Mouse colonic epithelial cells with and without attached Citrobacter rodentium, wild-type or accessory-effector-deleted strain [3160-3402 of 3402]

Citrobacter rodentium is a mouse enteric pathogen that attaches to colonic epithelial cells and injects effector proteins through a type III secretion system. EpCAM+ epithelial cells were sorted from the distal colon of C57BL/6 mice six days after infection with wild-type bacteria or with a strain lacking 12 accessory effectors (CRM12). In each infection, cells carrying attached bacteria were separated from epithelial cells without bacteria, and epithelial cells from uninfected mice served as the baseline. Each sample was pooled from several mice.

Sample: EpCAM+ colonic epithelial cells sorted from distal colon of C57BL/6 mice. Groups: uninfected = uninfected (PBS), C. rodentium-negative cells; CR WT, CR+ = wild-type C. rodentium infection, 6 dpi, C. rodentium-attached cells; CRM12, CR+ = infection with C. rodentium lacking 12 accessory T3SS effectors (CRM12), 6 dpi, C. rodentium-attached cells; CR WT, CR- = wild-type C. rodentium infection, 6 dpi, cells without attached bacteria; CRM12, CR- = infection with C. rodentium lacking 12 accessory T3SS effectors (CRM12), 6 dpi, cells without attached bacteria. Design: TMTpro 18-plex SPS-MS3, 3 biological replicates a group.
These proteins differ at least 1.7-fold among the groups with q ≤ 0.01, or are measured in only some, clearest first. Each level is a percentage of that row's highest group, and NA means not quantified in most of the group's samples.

gene	name	matched species	uninfected	CR WT, CR+	CRM12, CR+	CR WT, CR-	CRM12, CR-
Srp14	Signal recognition particle 14 kDa protein	Mus musculus	81	57	60	99	100
As3mt	Arsenite methyltransferase	Mus musculus	100	60	56	58	59
Trim21	E3 ubiquitin-protein ligase TRIM21	Mus musculus	100	63	51	70	57
Orc2	Origin recognition complex subunit 2	Mus musculus	56	74	77	100	95
Mtnd4	NADH-ubiquinone oxidoreductase chain 4	Mus musculus	100	47	60	54	47
Tbca	Tubulin-specific chaperone A	Mus musculus	100	47	49	78	83
Ndufa8	NADH dehydrogenase [ubiquinone] 1 alpha subcomplex subunit 8	Mus musculus	100	55	68	61	69
Fam120c	Constitutive coactivator of PPAR-gamma-like protein 2	Mus musculus	100	57	59	62	68
Adss2	Adenylosuccinate synthetase isozyme 2	Mus musculus	87	57	53	100	98
Phkg2	Phosphorylase b kinase gamma catalytic chain, liver/testis isoform	Mus musculus	100	66	61	52	60
Syt7	Synaptotagmin-7	Mus musculus	100	58	62	56	47
Vps28	Vacuolar protein sorting-associated protein 28 homolog	Mus musculus	100	51	57	81	78
Trmt112	Multifunctional methyltransferase subunit TRM112-like protein	Mus musculus	100	57	59	94	97
Kifc3	Kinesin-like protein KIFC3	Mus musculus	100	67	66	55	69
Sgo2a	Shugoshin 2A	Mus musculus	51	68	71	100	84
Samd9l	Sterile alpha motif domain-containing protein 9-like	Mus musculus	100	60	53	58	55
Mtg1	Mitochondrial ribosome-associated GTPase 1	Mus musculus	55	82	77	95	100
Mast4	Microtubule-associated serine/threonine-protein kinase 4	Mus musculus	100	85	71	65	56
Golga3	Golgin subfamily A member 3	Mus musculus	100	62	58	59	60
Lbr	Delta(14)-sterol reductase LBR	Mus musculus	57	68	72	100	82
Nek7	Serine/threonine-protein kinase Nek7	Mus musculus	100	65	56	64	60
Usp15	Ubiquitin carboxyl-terminal hydrolase 15	Mus musculus	100	65	56	82	75
Stx3	Syntaxin-3	Mus musculus	100	52	63	60	74
Pyroxd2	Pyridine nucleotide-disulfide oxidoreductase domain-containing protein 2	Mus musculus	100	54	61	44	64
Jund	Transcription factor JunD	Mus musculus	51	93	100	76	82
Ndfip1	NEDD4 family-interacting protein 1	Mus musculus	54	100	96	78	75
Nit1	Deaminated glutathione amidase	Mus musculus	100	62	63	54	63
Cdc42ep4	Cdc42 effector protein 4	Mus musculus	100	60	65	54	62
Lrrc40	Leucine-rich repeat-containing protein 40	Mus musculus	100	61	54	67	64
Pla2g6	85/88 kDa calcium-independent phospholipase A2	Mus musculus	100	63	60	53	60
Ift22	Intraflagellar transport protein 22 homolog	Mus musculus	100	60	55	83	93
Rwdd1	RWD domain-containing protein 1	Mus musculus	100	59	53	96	97
Pop4	Ribonuclease P protein subunit p29	Mus musculus	51	61	71	100	84
Rnf145	RING finger protein 145	Mus musculus	58	66	74	100	85
Rigi	Antiviral innate immune response receptor RIG-I	Mus musculus	100	60	54	55	54
Hmgn1	Non-histone chromosomal protein HMG-14	Mus musculus	98	56	56	83	100
Rnf31	E3 ubiquitin-protein ligase RNF31	Mus musculus	100	58	58	68	66
Chmp1b1	Charged multivesicular body protein 1B1	Mus musculus	100	50	57	81	79
Wdr7	WD repeat-containing protein 7	Mus musculus	100	64	56	67	64
Pde3a	cGMP-inhibited 3',5'-cyclic phosphodiesterase 3A	Mus musculus	100	63	66	56	62
Ppid	Peptidyl-prolyl cis-trans isomerase D	Mus musculus	100	61	56	87	85
Ralgapa2	Ral GTPase-activating protein subunit alpha-2	Mus musculus	100	64	53	93	82
Anxa7	Annexin A7	Mus musculus	100	64	61	54	53
St7	Suppressor of tumorigenicity 7 protein	Mus musculus	55	87	86	94	100
Kifap3	Kinesin-associated protein 3	Mus musculus	100	76	64	57	55
Zzz3	ZZ-type zinc finger-containing protein 3	Mus musculus	50	74	76	100	100
Pef1	Peflin	Mus musculus	100	61	54	85	87
Atxn10	Ataxin-10	Mus musculus	75	100	85	58	58
Pik3r1	Phosphatidylinositol 3-kinase regulatory subunit alpha	Mus musculus	100	64	56	68	71
hslJ	Heat shock protein	Citrobacter rodentium	NA	100	49	NA	NA
Tank	TRAF family member-associated NF-kappa-B activator	Mus musculus	100	61	55	73	70
Arfgef2	Brefeldin A-inhibited guanine nucleotide-exchange protein 2	Mus musculus	100	63	53	63	62
Vamp8	Vesicle-associated membrane protein 8	Mus musculus	55	98	100	81	83
Ferry3	FERRY endosomal RAB5 effector complex subunit 3	Mus musculus	100	56	49	69	68
C4b	Complement C4-B	Mus musculus	63	100	73	66	53
Tsc2	Tuberin	Mus musculus	100	62	56	73	68
Mtnd5	NADH-ubiquinone oxidoreductase chain 5	Mus musculus	100	42	59	54	50
Tmem70	Transmembrane protein 70, mitochondrial	Mus musculus	53	65	85	97	100
Vps26b	Vacuolar protein sorting-associated protein 26B	Mus musculus	100	46	54	63	56
Abcg5	ATP-binding cassette sub-family G member 5	Mus musculus	54	78	81	97	100
Rpe	Ribulose-phosphate 3-epimerase	Mus musculus	100	55	58	68	71
Vps29	Vacuolar protein sorting-associated protein 29	Mus musculus	100	64	56	65	75
Caap1	Caspase activity and apoptosis inhibitor 1	Mus musculus	57	100	88	90	79
Fundc1	FUN14 domain-containing protein 1	Mus musculus	100	50	79	61	59
Cisd1	CDGSH iron-sulfur domain-containing protein 1	Mus musculus	100	64	65	54	67
Fubp1	Far upstream element-binding protein 1	Mus musculus	92	71	57	100	97
S100a11	Protein S100-A11	Mus musculus	46	100	55	78	74
Wnt5a	Protein Wnt-5a	Mus musculus	100	53	53	43	62
Serpina3k	Serine protease inhibitor A3K	Mus musculus	98	100	86	47	56
Loxl2	Lysyl oxidase homolog 2	Mus musculus	58	100	77	77	70
Upf1	Regulator of nonsense transcripts 1	Mus musculus	100	62	57	72	68
Gstm5	Glutathione S-transferase Mu 5	Mus musculus	100	92	67	52	46
Osbpl9	Oxysterol-binding protein-related protein 9	Mus musculus	100	62	57	75	72
Pepd	Xaa-Pro dipeptidase	Mus musculus	100	57	55	75	77
Zfand2b	AN1-type zinc finger protein 2B	Mus musculus	100	57	57	58	70
Sae1	SUMO-activating enzyme subunit 1	Mus musculus	100	61	56	78	63
Naxd	ATP-dependent (S)-NAD(P)H-hydrate dehydratase	Mus musculus	100	61	67	56	65
Sdhaf1	Succinate dehydrogenase assembly factor 1, mitochondrial	Mus musculus	100	57	61	53	66
Rab11fip4	Rab11 family-interacting protein 4	Mus musculus	100	61	61	48	66
Dennd10	DENN domain-containing protein 10	Mus musculus	100	61	55	65	56
Deptor	DEP domain-containing mTOR-interacting protein	Mus musculus	100	57	59	72	65
Gbp2	Guanylate-binding protein 2	Mus musculus	66	100	63	66	54
Get4	Golgi to ER traffic protein 4 homolog	Mus musculus	55	100	80	70	59
Rnf14	E3 ubiquitin-protein ligase RNF14	Mus musculus	100	54	58	75	71
Ca4	Carbonic anhydrase 4	Mus musculus	95	100	91	47	71
Ush1c	Harmonin	Mus musculus	100	55	53	53	56
Mfsd1	Lysosomal dipeptide transporter MFSD1	Mus musculus	55	90	79	100	92
Prr5	Proline-rich protein 5	Mus musculus	100	69	61	51	50
Sdhc	Succinate dehydrogenase cytochrome b560 subunit, mitochondrial	Mus musculus	100	60	58	53	56
Atp5f1e	ATP synthase F(1) complex subunit epsilon, mitochondrial	Mus musculus	100	54	71	66	75
Rnh1	Ribonuclease inhibitor	Mus musculus	89	61	57	100	93
Slc41a3	Solute carrier family 41 member 3	Mus musculus	57	100	98	81	93
Cox5b	Cytochrome c oxidase subunit 5B, mitochondrial	Mus musculus	100	65	66	57	68
Hspbp1	Hsp70-binding protein 1	Mus musculus	46	66	68	96	100
Ubtd1	Ubiquitin domain-containing protein 1	Mus musculus	100	86	59	44	71
Anp32e	Acidic leucine-rich nuclear phosphoprotein 32 family member E	Mus musculus	68	63	51	100	65
Rbsn	Rabenosyn-5	Mus musculus	100	72	67	61	56
Spats2l	SPATS2-like protein	Mus musculus	94	100	78	61	58
Trafd1	TRAF-type zinc finger domain-containing protein 1	Mus musculus	55	93	74	100	88
Rragc	Ras-related GTP-binding protein C	Mus musculus	100	69	72	55	53
Ptrh1	Probable peptidyl-tRNA hydrolase	Mus musculus	100	74	74	57	65
Sec16a	Protein transport protein Sec16A	Mus musculus	57	100	91	75	76
Spire2	Protein spire homolog 2	Mus musculus	62	100	83	53	69
Mbd3	Methyl-CpG-binding domain protein 3	Mus musculus	56	79	87	100	90
Pwwp2a	PWWP domain-containing protein 2A	Mus musculus	56	59	62	100	87
Nubp2	Cytosolic Fe-S cluster assembly factor NUBP2	Mus musculus	100	55	53	69	67
Cryzl1	Quinone oxidoreductase-like protein 1	Mus musculus	100	52	52	77	66
Otud7b	OTU domain-containing protein 7B	Mus musculus	100	57	49	63	73
Muc4	Mucin-4	Mus musculus	56	100	96	83	65
Ndrg1	Protein NDRG1	Mus musculus	100	63	80	56	69
Hcfc2	Host cell factor 2	Mus musculus	51	57	63	100	79
Rgl3	Ral guanine nucleotide dissociation stimulator-like 3	Mus musculus	100	45	47	79	59
Arl1	ADP-ribosylation factor-like protein 1	Mus musculus	100	88	84	59	55
Celf1	CUGBP Elav-like family member 1	Mus musculus	100	62	55	75	64
Fastkd5	FAST kinase domain-containing protein 5, mitochondrial	Mus musculus	57	70	70	100	82
Riok2	Serine/threonine-protein kinase RIO2	Mus musculus	56	89	80	100	79
Arid5b	AT-rich interactive domain-containing protein 5B	Mus musculus	60	53	61	100	77
Bin1	Myc box-dependent-interacting protein 1	Mus musculus	100	61	67	57	63
Psme2	Proteasome activator complex subunit 2	Mus musculus	100	57	53	72	64
Gnpda1	Glucosamine-6-phosphate deaminase 1	Mus musculus	100	69	52	59	49
Fmn1	Formin-1	Mus musculus	100	70	57	62	60
Tgfbrap1	Transforming growth factor-beta receptor-associated protein 1	Mus musculus	100	61	55	80	73
Ebag9	Receptor-binding cancer antigen expressed on SiSo cells	Mus musculus	55	88	100	67	77
Tbc1d7	TBC1 domain family member 7	Mus musculus	100	55	52	76	72
Tbc1d8b	TBC1 domain family member 8B	Mus musculus	100	77	56	60	58
Pyy	Peptide YY	Mus musculus	71	48	94	97	100
Mphosph8	M-phase phosphoprotein 8	Mus musculus	55	69	73	100	86
Rps6kb2	Ribosomal protein S6 kinase beta-2	Mus musculus	100	65	64	57	60
Urgcp	Up-regulator of cell proliferation	Mus musculus	100	59	56	61	62
Akt2	RAC-beta serine/threonine-protein kinase	Mus musculus	100	55	55	63	53
Mtmr9	Myotubularin-related protein 9	Mus musculus	100	58	55	66	59
Dmac2	Distal membrane-arm assembly complex protein 2	Mus musculus	57	72	71	93	100
Tcof1	Treacle protein	Mus musculus	46	100	85	75	61
Tfam	Transcription factor A, mitochondrial	Mus musculus	100	58	65	62	72
Prdx1	Peroxiredoxin-1	Mus musculus	100	56	58	75	78
Man1a1	Mannosyl-oligosaccharide 1,2-alpha-mannosidase IA	Mus musculus	57	100	82	67	60
Ppp4r3b	Serine/threonine-protein phosphatase 4 regulatory subunit 3B	Mus musculus	53	95	84	100	76
Ciao1	Probable cytosolic iron-sulfur protein assembly protein CIAO1	Mus musculus	99	68	56	100	95
Rmdn1	Regulator of microtubule dynamics protein 1	Mus musculus	78	100	83	52	58
Fnbp1	Formin-binding protein 1	Mus musculus	100	64	56	63	60
Sars1	Serine--tRNA ligase, cytoplasmic	Mus musculus	100	65	58	80	83
Sike1	Suppressor of IKBKE 1	Mus musculus	56	97	100	73	80
Ndufv2	NADH dehydrogenase [ubiquinone] flavoprotein 2, mitochondrial	Mus musculus	100	64	65	57	66
Nubp1	Cytosolic Fe-S cluster assembly factor NUBP1	Mus musculus	100	64	55	65	64
Prkag1	5'-AMP-activated protein kinase subunit gamma-1	Mus musculus	100	59	58	59	53
Pheta1	Sesquipedalian-1	Mus musculus	100	63	63	51	60
Eif4b	Eukaryotic translation initiation factor 4B	Mus musculus	100	61	52	61	62
Rnf41	E3 ubiquitin-protein ligase NRDP1	Mus musculus	100	64	57	51	46
Timm17a	Mitochondrial import inner membrane translocase subunit Tim17-A	Mus musculus	51	85	71	94	100
Esco2	N-acetyltransferase ESCO2	Mus musculus	50	60	61	100	84
Ccdc124	Coiled-coil domain-containing protein 124	Mus musculus	56	57	65	88	100
Zwilch	Protein zwilch homolog	Mus musculus	53	93	80	100	91
Fnbp4	Formin-binding protein 4	Mus musculus	51	85	86	100	93
Gfer	FAD-linked sulfhydryl oxidase ALR	Mus musculus	65	100	64	49	53
Pawr	PRKC apoptosis WT1 regulator protein	Mus musculus	100	66	76	53	62
Fadd	FAS-associated death domain protein	Mus musculus	100	57	54	75	71
Ydjc	Carbohydrate deacetylase	Mus musculus	100	47	55	67	75
Rac2	Ras-related C3 botulinum toxin substrate 2	Mus musculus	71	100	72	61	54
Chpt1	Cholinephosphotransferase 1	Mus musculus	100	61	85	59	55
Stat1	Signal transducer and activator of transcription 1	Mus musculus	57	67	55	100	81
Chmp4b	Charged multivesicular body protein 4b	Mus musculus	81	56	63	100	99
Lnx1	E3 ubiquitin-protein ligase LNX	Mus musculus	100	52	63	61	69
Dok4	Docking protein 4	Mus musculus	100	54	56	57	66
Ucp2	Dicarboxylate carrier UCP2	Mus musculus	53	75	82	97	100
Snrk	SNF-related serine/threonine-protein kinase	Mus musculus	100	59	65	55	61
Rhou	Rho-related GTP-binding protein RhoU	Mus musculus	100	67	49	64	59
Tlcd3a	TLC domain-containing protein 3A	Mus musculus	50	61	75	100	70
Kgd4	Alpha-ketoglutarate dehydrogenase component 4	Mus musculus	100	49	60	49	62
Dpysl2	Dihydropyrimidinase-related protein 2	Mus musculus	100	73	57	63	56
Gmds	GDP-mannose 4,6 dehydratase	Mus musculus	68	100	59	61	56
Kif22	Kinesin-like protein KIF22	Mus musculus	57	80	72	100	91
Thbs1	Thrombospondin-1	Mus musculus	63	100	80	61	53
Pdlim7	PDZ and LIM domain protein 7	Mus musculus	75	100	87	57	63
Clrn3	Clarin-3	Mus musculus	100	85	81	50	61
Phldb2	Pleckstrin homology-like domain family B member 2	Mus musculus	54	95	100	100	88
Sec31a	Protein transport protein Sec31A	Mus musculus	100	64	52	66	58
Usp42	Ubiquitin carboxyl-terminal hydrolase 42	Mus musculus	55	90	78	100	87
Bsdc1	BSD domain-containing protein 1	Mus musculus	100	56	56	72	81
Fabp6	Gastrotropin	Mus musculus	57	85	74	100	93
Cfap418	Cilia- and flagella-associated protein 418	Mus musculus	100	65	57	66	54
Uchl3	Ubiquitin carboxyl-terminal hydrolase isozyme L3	Mus musculus	100	60	57	89	87
Vps8	Vacuolar protein sorting-associated protein 8 homolog	Mus musculus	100	63	57	74	65
Syap1	Synapse-associated protein 1	Mus musculus	57	100	75	77	69
Ankrd10	Ankyrin repeat domain-containing protein 10	Mus musculus	93	54	67	100	74
Scg3	Secretogranin-3	Mus musculus	68	54	68	100	88
Smyd5	Protein-lysine N-trimethyltransferase SMYD5	Mus musculus	100	75	55	82	95
Ddi2	Protein DDI1 homolog 2	Mus musculus	100	62	54	71	68
Nrbp2	Nuclear receptor-binding protein 2	Mus musculus	100	59	52	63	56
Mtap	S-methyl-5'-thioadenosine phosphorylase	Mus musculus	100	56	62	90	73
Coro2a	Coronin-2A	Mus musculus	100	74	78	56	70
Cldn2	Claudin-2	Mus musculus	73	55	60	100	74
Chd6	Chromodomain-helicase-DNA-binding protein 6	Mus musculus	57	85	84	100	86
Golm2	Protein GOLM2	Mus musculus	50	100	80	92	76
Sytl2	Synaptotagmin-like protein 2	Mus musculus	79	100	88	54	53
Fkbp3	Peptidyl-prolyl cis-trans isomerase FKBP3	Mus musculus	100	56	56	70	82
Best2	Bestrophin-2	Mus musculus	100	83	83	54	56
Rhbdd2	Rhomboid domain-containing protein 2	Mus musculus	55	88	100	67	86
Wdr90	WD repeat-containing protein 90	Mus musculus	59	57	58	100	85
Snx7	Sorting nexin-7	Mus musculus	100	64	54	58	59
H1-2	Histone H1.2	Mus musculus	100	57	65	69	68
Hpca	Neuron-specific calcium-binding protein hippocalcin	Mus musculus	66	56	57	100	81
Ndufv3	NADH dehydrogenase [ubiquinone] flavoprotein 3, mitochondrial	Mus musculus	100	56	71	57	61
Chordc1	Cysteine and histidine-rich domain-containing protein 1	Mus musculus	100	55	62	62	63
Usp47	Ubiquitin carboxyl-terminal hydrolase 47	Mus musculus	100	67	58	86	79
Cast	Calpastatin	Mus musculus	100	67	52	59	60
Ptprn2	Receptor-type tyrosine-protein phosphatase N2	Mus musculus	62	53	54	100	73
Prps2	Ribose-phosphate pyrophosphokinase 2	Mus musculus	100	54	57	78	76
Rbm33	RNA-binding protein 33	Mus musculus	100	70	56	83	66
Slc8b1	Mitochondrial sodium/calcium exchanger protein	Mus musculus	100	67	72	67	56
Ugt1a6	UDP-glucuronosyltransferase 1A6	Mus musculus	100	63	63	57	57
Tlcd1	TLC domain-containing protein 1	Mus musculus	100	65	65	65	53
Arnt	Aryl hydrocarbon receptor nuclear translocator	Mus musculus	51	100	96	89	85
Mief2	Mitochondrial dynamics protein MID49	Mus musculus	54	97	100	75	92
Vim	Vimentin	Mus musculus	87	90	100	76	54
Fam174c	Protein FAM174C	Mus musculus	54	74	73	100	84
Arpin	Arpin	Mus musculus	100	68	52	81	86
Nectin4	Nectin-4	Mus musculus	57	89	100	88	85
Slc2a9	Solute carrier family 2, facilitated glucose transporter member 9	Mus musculus	100	72	69	53	76
Cyp2f2	Cytochrome P450 2F2	Mus musculus	100	61	78	56	78
Nsfl1c	NSFL1 cofactor p47	Mus musculus	100	67	57	85	79
Rwdd2b	RWD domain-containing protein 2B	Mus musculus	100	66	57	79	74
Junb	Transcription factor JunB	Mus musculus	53	91	100	76	65
Tbcd	Tubulin-specific chaperone D	Mus musculus	100	73	57	75	73
Hdac2	Histone deacetylase 2	Mus musculus	55	75	77	100	76
Sppl3	Signal peptide peptidase-like 3	Mus musculus	56	86	89	100	95
Rspry1	RING finger and SPRY domain-containing protein 1	Mus musculus	57	100	89	74	72
Prkag2	5'-AMP-activated protein kinase subunit gamma-2	Mus musculus	86	100	62	66	56
Mansc1	MANSC domain-containing protein 1	Mus musculus	55	82	83	100	89
Ankrd40	Ankyrin repeat domain-containing protein 40	Mus musculus	100	55	61	61	64
Zfp36l2	mRNA decay activator protein ZFP36L2	Mus musculus	100	71	79	68	55
Cnn2	Calponin-2	Mus musculus	57	100	69	64	57
Dbnl	Drebrin-like protein	Mus musculus	100	68	55	77	75
Plpp2	Phospholipid phosphatase 2	Mus musculus	100	66	67	64	57
Agfg1	Arf-GAP domain and FG repeat-containing protein 1	Mus musculus	100	80	69	67	57
Nufip2	FMR1-interacting protein NUFIP2	Mus musculus	57	100	82	95	89
Oas2	2'-5'-oligoadenylate synthase 2	Mus musculus	55	93	100	78	83
Dpp9	Dipeptidyl peptidase 9	Mus musculus	100	65	56	73	80
Slc25a17	Peroxisomal membrane protein PMP34	Mus musculus	56	100	86	92	70
Lgalsl	Galectin-related protein	Mus musculus	100	67	57	69	73
Parp2	Poly [ADP-ribose] polymerase 2	Mus musculus	75	55	62	100	93
Cog6	Conserved oligomeric Golgi complex subunit 6	Mus musculus	100	63	56	77	69
Cux1	Homeobox protein cut-like 1	Mus musculus	57	100	91	89	81
Cul7	Cullin-7	Mus musculus	100	67	64	57	65